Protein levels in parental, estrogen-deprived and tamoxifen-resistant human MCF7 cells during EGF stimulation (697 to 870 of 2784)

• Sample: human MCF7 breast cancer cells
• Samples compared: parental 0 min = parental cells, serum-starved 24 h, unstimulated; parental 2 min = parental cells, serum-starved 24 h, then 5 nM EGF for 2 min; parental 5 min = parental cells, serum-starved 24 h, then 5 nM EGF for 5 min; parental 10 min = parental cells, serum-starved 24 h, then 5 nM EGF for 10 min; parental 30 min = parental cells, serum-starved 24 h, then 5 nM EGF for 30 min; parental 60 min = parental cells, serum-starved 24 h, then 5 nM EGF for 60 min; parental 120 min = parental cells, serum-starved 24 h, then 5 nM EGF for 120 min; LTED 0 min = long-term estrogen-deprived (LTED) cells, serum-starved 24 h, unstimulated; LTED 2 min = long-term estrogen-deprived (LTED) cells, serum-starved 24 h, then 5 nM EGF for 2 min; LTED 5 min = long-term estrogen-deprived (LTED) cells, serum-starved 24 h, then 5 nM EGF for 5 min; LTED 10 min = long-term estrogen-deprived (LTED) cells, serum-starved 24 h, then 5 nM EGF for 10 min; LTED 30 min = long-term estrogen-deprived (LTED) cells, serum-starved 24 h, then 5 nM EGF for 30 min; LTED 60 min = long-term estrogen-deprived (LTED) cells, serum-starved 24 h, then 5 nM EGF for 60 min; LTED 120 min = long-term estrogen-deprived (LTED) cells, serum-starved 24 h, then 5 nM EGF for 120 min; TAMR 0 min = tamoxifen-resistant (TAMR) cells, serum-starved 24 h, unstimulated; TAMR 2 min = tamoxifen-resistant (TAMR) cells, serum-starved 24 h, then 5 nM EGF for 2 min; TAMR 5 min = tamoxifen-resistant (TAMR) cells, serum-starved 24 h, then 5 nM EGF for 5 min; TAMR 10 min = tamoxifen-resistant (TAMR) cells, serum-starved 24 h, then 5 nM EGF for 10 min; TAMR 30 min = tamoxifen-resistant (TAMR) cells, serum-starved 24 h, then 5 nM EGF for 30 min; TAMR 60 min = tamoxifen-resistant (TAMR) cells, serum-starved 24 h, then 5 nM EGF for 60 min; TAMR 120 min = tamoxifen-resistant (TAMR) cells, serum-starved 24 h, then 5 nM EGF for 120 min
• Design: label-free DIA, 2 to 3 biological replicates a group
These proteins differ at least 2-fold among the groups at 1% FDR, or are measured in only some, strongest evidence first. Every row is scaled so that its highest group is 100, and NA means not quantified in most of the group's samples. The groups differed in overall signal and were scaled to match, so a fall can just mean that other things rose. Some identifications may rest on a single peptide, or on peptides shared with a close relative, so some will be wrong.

Gene	parental 0 min	parental 2 min	parental 5 min	parental 10 min	parental 30 min	parental 60 min	parental 120 min	LTED 0 min	LTED 2 min	LTED 5 min	LTED 10 min	LTED 30 min	LTED 60 min	LTED 120 min	TAMR 0 min	TAMR 2 min	TAMR 5 min	TAMR 10 min	TAMR 30 min	TAMR 60 min	TAMR 120 min
STX8	99	100	96	92	94	100	94	35	36	39	36	31	39	35	53	64	65	60	63	58	62
MPG	100	94	100	90	97	94	96	73	74	77	76	75	79	76	34	35	45	37	39	33	37
SORBS3	31	34	29	31	28	33	34	65	100	77	80	82	84	99	28	30	32	24	NA	28	NA
CEP170B	43	44	42	42	39	44	42	99	95	100	99	97	97	94	48	46	40	43	43	38	44
DYNC2I2	70	71	71	69	70	77	77	85	93	97	96	93	100	95	37	37	35	39	42	27	43
SEC22B	43	44	46	44	44	46	45	100	96	95	90	92	91	89	67	73	74	67	70	71	70
CDKN1A	17	14	13	16	13	16	16	100	49	25	30	41	47	44	NA	NA	8	6	5	NA	8
HCFC2	67	65	67	62	71	63	70	31	35	43	44	36	45	45	94	93	89	93	100	90	96
STAG2	45	45	47	46	45	46	49	89	89	88	93	94	93	88	86	93	97	97	95	97	100
KLHL7	13	NA	NA	NA	NA	NA	NA	74	65	58	54	58	58	100	20	24	26	15	13	NA	16
GSS	64	66	66	62	65	67	67	97	100	93	98	95	96	96	39	37	37	39	40	38	40
DDX21	68	67	69	65	57	57	57	39	37	37	36	34	35	31	92	100	92	81	79	79	74
RMI2	58	52	49	53	55	57	49	86	100	81	79	73	71	81	26	18	26	27	30	32	26
STARD4	62	62	60	60	62	62	67	61	80	78	87	92	91	100	26	31	26	NA	28	29	23
ATP6AP2	50	44	48	49	47	49	50	97	100	93	96	96	97	94	91	100	98	94	98	90	90
H1-2	27	27	28	23	26	27	25	100	92	93	80	78	90	85	39	43	43	36	35	32	36
SNX18	93	96	100	97	96	85	97	28	34	33	33	29	25	32	67	60	64	64	66	49	63
DUS3L	89	95	91	93	100	91	92	43	40	39	43	37	40	42	91	85	72	89	88	85	91
ALDH4A1	42	45	45	44	45	45	44	99	99	100	98	98	95	100	65	66	68	64	64	63	66
SLC35B2	43	44	44	43	45	45	46	50	50	53	52	55	53	47	81	100	94	94	96	93	92
CDCA7L	13	9	NA	NA	13	NA	12	100	84	71	82	51	88	84	NA	NA	NA	NA	NA	NA	NA
DBN1	25	22	25	23	23	25	22	48	48	47	43	46	42	38	92	88	75	79	80	100	75
JARID2	85	88	80	89	100	82	88	16	27	6	13	6	8	22	NA	NA	31	NA	NA	NA	NA
UBL7	64	64	62	64	61	61	60	79	92	100	98	94	91	94	36	36	35	35	32	27	34
KCTD15	96	94	98	100	92	97	96	86	73	70	58	69	73	72	27	31	34	33	30	30	29
GSR	46	50	48	47	49	50	48	75	72	75	74	71	71	73	94	89	94	95	94	100	96
RBKS	62	62	58	62	58	62	63	91	98	92	97	98	100	94	37	40	40	38	40	38	34
NADSYN1	91	93	97	91	98	100	95	54	54	54	55	59	59	52	44	44	45	44	43	43	43
TCF25	87	100	96	92	94	92	97	42	42	42	43	42	40	41	55	52	58	56	52	53	53
UBE2L6	100	81	83	71	87	94	81	30	26	27	24	22	23	24	38	36	37	34	39	34	37
TCAF1	83	87	90	91	95	97	100	42	44	46	46	45	45	47	42	43	44	48	46	43	50
KLHDC2	33	31	35	35	30	35	38	85	65	87	62	100	65	62	NA	NA	NA	NA	NA	NA	22
PLOD3	39	41	42	41	42	41	41	100	99	93	93	98	96	100	82	93	84	84	82	85	82
SCARB1	66	58	69	67	66	66	72	41	40	37	37	40	38	36	79	100	90	91	93	86	79
STIM1	71	72	71	68	69	71	66	45	40	42	36	44	35	42	96	98	98	92	100	86	96
SMIM20	20	23	28	26	22	22	14	95	93	90	99	96	94	100	25	19	23	20	30	18	35
PICK1	43	36	37	38	34	39	36	99	98	95	91	100	93	88	49	41	47	42	46	49	50
S100A6	82	78	88	87	80	91	95	28	23	23	19	21	18	20	81	79	100	100	77	99	99
FERMT1	80	75	74	72	67	83	81	13	NA	NA	17	NA	NA	42	93	91	84	100	97	89	97
CTSD	99	95	96	96	96	100	93	47	50	45	45	45	48	46	32	40	33	31	34	32	34
UBQLN4	94	100	96	91	92	96	94	45	45	45	46	44	43	47	66	67	65	64	68	65	69
TMEM181	34	38	40	34	38	30	31	92	97	98	95	97	97	100	38	30	39	39	36	40	36
LZTFL1	56	58	54	55	57	62	56	100	94	88	89	89	93	92	36	35	33	37	35	38	36
C15orf61	35	40	35	37	40	37	40	34	31	37	36	31	33	36	88	100	88	88	95	94	95
THEM4	40	38	41	38	39	40	40	34	33	33	32	28	31	31	92	85	89	96	100	93	90
TMT1A	51	53	55	55	56	54	54	87	91	91	97	89	100	92	34	40	48	39	43	40	44
HPCAL1	91	95	93	96	99	97	100	63	64	65	59	62	60	60	43	43	42	46	45	44	47
CUL7	52	56	56	54	55	54	55	84	90	91	91	100	98	82	25	28	45	24	25	23	31
PKP2	62	59	60	62	59	61	58	49	47	43	44	47	44	40	95	96	99	98	97	100	96
SLC12A2	37	37	37	37	37	37	37	100	96	100	96	96	96	100	57	65	81	64	69	60	68
TMX4	90	85	91	82	93	100	86	53	57	53	54	55	57	51	42	46	41	39	42	41	40
SHROOM3	91	93	87	87	91	94	92	35	34	35	37	35	36	38	89	95	100	87	92	77	97
ETFB	53	52	53	52	53	53	50	51	50	48	49	48	48	49	100	98	98	94	91	99	94
TRIM16	41	46	41	43	45	42	44	46	47	46	48	45	44	42	86	93	92	100	100	94	96
MCU	56	53	54	55	52	55	53	42	42	42	41	37	40	42	93	94	100	95	93	89	96
RWDD4	87	97	93	76	84	100	83	35	33	39	34	33	36	36	91	74	74	80	86	84	76
TFAP4	96	96	87	91	91	97	93	77	97	96	90	96	95	100	21	26	46	31	30	31	23
SLC66A3	39	29	38	37	29	34	32	NA	NA	8	NA	NA	14	NA	84	66	75	85	86	100	67
PDK1	33	33	34	28	36	35	30	51	32	41	38	36	41	35	78	100	71	83	87	80	70
CYP4F11	84	79	75	92	100	95	92	15	21	21	26	17	25	15	NA	NA	NA	NA	NA	NA	NA
GALNS	100	95	97	97	87	91	94	39	39	37	41	38	38	36	75	82	96	84	80	72	84
NHEJ1	85	87	83	93	88	81	92	48	42	38	39	39	40	37	88	92	90	88	96	100	100
LIAT1	100	100	91	93	80	80	86	26	NA	13	11	13	13	NA	NA	NA	NA	NA	NA	NA	NA
SMG8	74	83	79	77	78	77	81	97	98	100	100	99	98	100	47	49	53	49	49	48	49
RALB	41	41	39	37	39	39	38	100	99	98	88	100	93	88	43	48	47	44	42	45	45
OPLAH	23	24	25	27	29	27	27	36	33	35	33	33	34	35	97	84	87	100	97	100	98
EHBP1L1	64	69	65	69	66	61	73	100	90	93	90	91	85	88	38	35	35	36	33	36	36
ABLIM1	100	89	85	93	96	91	93	26	25	20	NA	23	27	22	59	62	47	55	53	55	54
CRTC2	100	90	89	74	86	93	88	38	35	38	34	35	34	35	75	78	65	66	73	66	70
TEF	20	13	18	14	NA	NA	8	NA	NA	NA	NA	NA	NA	NA	50	54	100	87	89	81	91
CXCR4	NA	NA	15	12	12	10	NA	89	100	100	98	97	99	96	NA	NA	NA	NA	NA	NA	NA
RBCK1	50	55	54	51	53	55	57	81	100	89	88	81	81	77	29	34	36	35	28	33	39
RAB8B	51	58	59	58	58	44	53	100	85	91	88	88	86	87	33	32	36	35	33	38	37
SORL1	93	94	95	96	94	83	85	33	39	38	39	41	38	37	66	73	100	78	84	70	84
PKP3	95	92	95	100	93	92	92	51	49	51	52	49	48	50	62	59	59	64	66	63	62
YBEY	38	42	38	41	42	42	36	56	99	92	96	94	91	100	31	32	28	27	30	27	26
CCDC88C	45	48	49	49	49	48	47	100	94	92	95	93	92	90	45	44	45	40	44	45	41
MOV10	74	75	77	74	77	78	80	96	94	98	98	99	100	92	46	52	49	47	47	48	47
PRKAB1	44	44	44	44	45	46	46	96	96	99	97	100	100	97	60	60	56	64	67	66	62
RMND1	53	50	54	56	54	56	54	91	95	97	100	96	98	96	44	48	55	47	48	47	48
HELLS	75	78	82	82	81	83	86	93	96	98	99	90	93	100	47	41	40	45	46	44	43
ANXA9	95	86	94	96	94	100	85	21	43	36	41	44	43	35	15	20	28	14	17	23	22
MISP3	31	33	41	36	31	27	37	100	3	3	35	32	40	26	9	NA	24	NA	NA	NA	35
ALG8	97	91	100	93	90	99	98	35	36	35	33	34	32	26	73	78	88	87	76	65	75
CT83	53	42	44	53	42	50	45	100	98	87	95	82	86	96	29	34	27	31	30	34	30
IDH3G	46	50	48	47	48	49	48	56	52	54	55	55	54	55	84	100	96	99	93	97	92
ZNF330	82	100	93	91	88	88	93	37	33	37	34	31	33	33	79	70	80	73	66	77	73
HSD17B12	45	44	45	44	45	45	46	92	96	97	100	100	100	85	54	66	62	67	63	61	61
AUP1	91	87	78	76	84	80	77	41	40	38	41	40	41	37	99	100	99	95	94	96	95
FIGNL1	100	89	91	87	92	91	90	81	92	93	81	83	90	87	41	44	41	42	40	25	40
PHGDH	41	43	42	43	42	43	44	93	91	94	100	93	96	93	51	46	45	50	50	51	48
LAGE3	42	39	40	41	40	41	36	89	100	90	90	92	87	86	47	44	50	51	50	46	46
CALD1	97	100	95	100	91	95	98	NA	NA	NA	NA	NA	NA	NA	22	27	23	27	22	28	28
LASP1	38	39	39	37	36	37	39	100	93	92	91	92	86	92	57	49	48	56	50	56	54
GARS1	48	50	49	50	48	49	48	95	98	100	99	97	99	100	67	63	62	68	68	67	66
PBX1	85	74	75	90	78	83	80	91	91	96	95	90	100	96	32	38	58	35	40	38	45
TMEM41A	35	36	36	43	34	29	43	42	45	50	49	46	35	51	100	93	95	95	93	79	92
TCTN3	70	69	71	78	71	69	74	43	39	42	44	44	42	38	90	89	87	100	97	96	88
FYTTD1	48	48	45	43	48	48	48	94	93	91	90	90	100	99	33	34	41	33	41	37	42
SLC44A2	39	38	37	39	41	36	38	69	74	61	68	72	61	60	82	86	100	89	84	85	89
OTUD6B	50	52	49	52	48	54	45	85	82	91	90	83	87	89	100	89	88	100	100	99	100
TTC7A	96	88	94	100	97	98	97	35	19	34	43	56	46	44	50	44	40	41	40	30	39
NAXD	36	35	35	36	40	40	35	86	91	97	99	93	98	100	70	67	55	64	67	71	68
THEM6	46	47	47	48	48	45	46	69	71	68	71	72	69	67	85	89	100	92	92	88	88
TMEM161A	76	81	78	77	72	58	80	22	12	NA	NA	8	NA	NA	73	92	94	100	81	82	95
EPHX2	100	81	92	86	78	91	83	33	36	40	44	43	44	48	NA	18	37	28	22	NA	33
CAMK2D	34	33	33	32	30	35	31	97	100	92	99	97	99	100	67	72	64	70	74	67	74
PREPL	88	91	92	98	96	95	100	75	74	85	90	86	91	86	35	37	42	35	34	38	39
PCIF1	53	52	49	48	51	53	49	100	99	95	95	98	97	96	53	53	55	55	54	59	56
IFT140	88	86	89	87	90	91	100	58	60	62	59	64	62	65	34	35	51	36	37	30	40
MAP1S	42	45	44	47	45	44	48	82	80	87	88	90	82	85	98	94	87	100	96	95	98
THUMPD3	52	50	51	52	53	54	54	100	95	99	98	97	100	95	45	48	44	49	52	50	48
ENPP1	31	28	31	30	30	28	29	70	84	100	85	90	78	98	26	27	32	21	25	45	21
RIDA	40	38	40	39	40	40	37	87	88	82	84	81	83	85	100	94	96	95	100	99	98
RNF31	82	80	76	90	80	81	79	100	93	98	95	94	96	96	41	39	45	41	42	41	43
VARS1	70	70	70	68	68	70	69	49	49	50	51	48	52	49	96	97	92	100	100	98	97
IRF6	93	96	91	97	99	100	95	61	64	64	63	59	60	64	30	22	38	27	26	25	28
NAGK	87	86	86	87	87	91	90	100	98	95	98	100	100	92	49	48	48	49	53	49	52
LACTB	40	43	39	44	42	45	39	100	91	93	83	91	83	82	54	52	61	54	52	55	53
TRIM21	83	94	78	100	93	91	95	48	17	24	28	20	36	38	68	61	78	69	81	71	75
SPHK1	100	100	90	92	88	98	92	NA	NA	NA	NA	NA	NA	NA	20	45	26	37	34	31	33
EARS2	83	83	79	82	86	82	85	44	44	48	47	48	47	48	90	93	100	95	95	90	95
POLRMT	59	55	55	56	57	55	55	34	33	34	34	35	34	34	79	100	85	93	93	93	91
RTKN	95	97	100	92	96	100	95	47	44	44	43	40	42	42	71	73	73	77	79	77	79
DDX47	100	93	92	97	91	89	86	49	47	44	46	47	48	45	63	72	69	66	70	70	66
GGCT	41	41	40	37	39	44	44	100	96	96	96	97	93	97	58	53	52	56	53	61	56
DHCR7	34	34	36	32	35	35	35	100	92	88	82	96	87	73	32	37	39	37	37	38	35
SPATA20	40	49	40	44	43	42	43	93	100	94	98	100	96	98	36	40	42	38	38	36	41
RDH13	57	60	58	61	63	55	56	44	45	46	49	43	44	48	97	98	100	97	95	93	96
MBD2	81	79	78	76	82	79	78	47	44	43	42	41	47	46	89	100	92	89	90	93	94
MYC	42	44	49	45	63	56	43	59	49	53	57	60	100	80	NA	18	NA	NA	NA	NA	32
KIF1A	26	22	16	24	25	23	16	47	95	96	85	78	78	100	21	21	20	25	24	27	19
NFAT5	34	39	33	40	35	33	37	44	42	50	46	47	44	50	99	90	85	97	86	91	100
TXLNG	97	100	99	93	94	99	98	47	47	48	46	46	46	46	64	62	58	60	58	65	60
FASTKD2	82	82	86	83	86	84	96	42	41	40	35	38	41	35	73	100	92	86	87	80	84
TMT1B	87	100	94	91	96	92	94	43	42	47	43	43	46	46	43	46	37	40	36	37	41
ULK3	63	60	61	60	60	64	60	98	98	97	96	100	98	93	46	45	44	52	51	48	52
GAPVD1	57	57	59	55	58	57	57	51	49	52	52	51	51	51	93	91	87	97	97	100	97
SHARPIN	71	69	70	70	68	68	68	85	97	100	92	88	97	96	45	35	42	34	37	39	37
JMJD1C	99	91	93	91	98	90	100	14	54	39	44	41	36	44	46	48	52	48	41	37	39
MYL6B	38	35	30	28	34	34	32	100	93	97	83	100	86	82	46	46	45	43	43	47	46
HDAC2	100	98	93	94	88	95	94	49	52	47	49	50	53	46	82	79	85	80	82	80	82
PAFAH2	35	47	48	55	51	48	51	75	81	94	91	100	97	93	23	36	34	34	30	NA	26
FAM210B	28	26	28	26	27	27	34	29	40	32	34	36	37	26	74	87	91	89	100	89	84
MMADHC	50	50	49	61	57	58	61	78	83	67	81	84	100	100	NA	23	NA	23	19	18	29
TAOK3	42	44	44	48	43	45	45	78	80	80	79	74	76	74	98	92	89	100	98	95	100
MYBBP1A	87	87	83	83	83	83	86	45	46	43	45	47	45	44	76	95	100	88	88	87	88
EMD	40	41	39	41	39	39	39	99	95	93	89	91	90	100	69	68	63	58	59	67	66
PLA2G15	53	55	53	56	58	60	62	34	32	37	36	36	36	31	92	98	100	87	85	92	88
SLC25A10	62	61	63	61	63	63	63	48	51	48	46	50	47	41	88	98	100	94	92	90	91
ESYT2	93	99	97	97	100	99	96	52	51	49	51	51	48	48	95	96	95	92	91	93	92
MAN2A1	63	60	64	65	66	67	69	45	46	47	46	48	44	41	90	94	100	93	99	97	91
WASF3	96	95	100	99	95	89	89	NA	NA	NA	NA	NA	NA	NA	9	12	41	39	30	29	32
DARS2	94	98	98	100	98	97	99	51	49	48	52	47	50	48	48	54	51	49	51	49	49
DGKZ	97	100	99	99	96	97	95	52	54	52	53	51	52	53	46	45	50	49	47	51	46
SLC25A21	100	94	97	93	95	99	90	48	60	62	51	54	52	54	32	35	31	36	34	25	32
AP5S1	56	52	57	55	54	57	56	100	76	74	72	74	66	64	33	34	37	31	32	35	36
RNASET2	91	100	97	97	100	88	92	44	44	41	43	44	44	43	65	65	70	60	66	63	68
MEAK7	91	89	100	93	96	91	97	47	48	48	46	46	47	48	44	44	45	47	49	45	45
RTCA	98	88	97	94	96	100	89	96	90	91	91	94	89	86	44	43	44	45	49	44	44
SH3KBP1	28	39	34	31	34	28	33	87	84	100	87	88	81	92	58	54	49	59	51	51	58
NAA16	63	70	64	70	70	71	68	47	46	44	43	46	44	47	94	86	88	94	93	100	94
JMJD6	61	67	62	61	59	66	60	44	46	44	42	45	42	42	91	100	95	96	100	97	94
SPTAN1	100	96	98	99	96	98	92	75	73	68	69	71	70	70	50	52	53	47	49	51	47
PDF	58	61	55	55	58	56	56	40	38	42	45	35	47	45	91	95	100	92	91	93	91
ATP1A1	47	47	47	44	46	49	46	67	70	68	67	69	65	66	91	98	100	94	94	98	95
NDRG1	55	54	58	59	63	60	63	100	93	91	93	92	95	97	28	27	39	27	30	26	32
GATA3	93	93	89	87	91	88	85	100	98	97	91	99	100	96	38	38	54	35	41	34	40
NIT1	77	93	100	87	92	94	92	67	77	89	90	80	84	75	26	29	37	35	35	33	29
TBC1D9	87	90	87	89	91	92	100	70	83	88	85	84	82	88	43	35	43	20	24	27	34
SLC25A13	48	44	47	50	49	48	45	97	100	95	95	100	97	98	55	62	62	58	59	60	59
SOX13	84	100	90	98	92	85	94	56	70	71	70	68	64	73	24	29	62	24	30	28	32
ELP2	79	85	81	80	84	91	90	92	92	98	99	97	100	97	40	42	44	43	46	44	47
EGR1	NA	NA	NA	NA	19	30	9	NA	NA	NA	NA	34	100	53	NA	NA	NA	NA	NA	44	74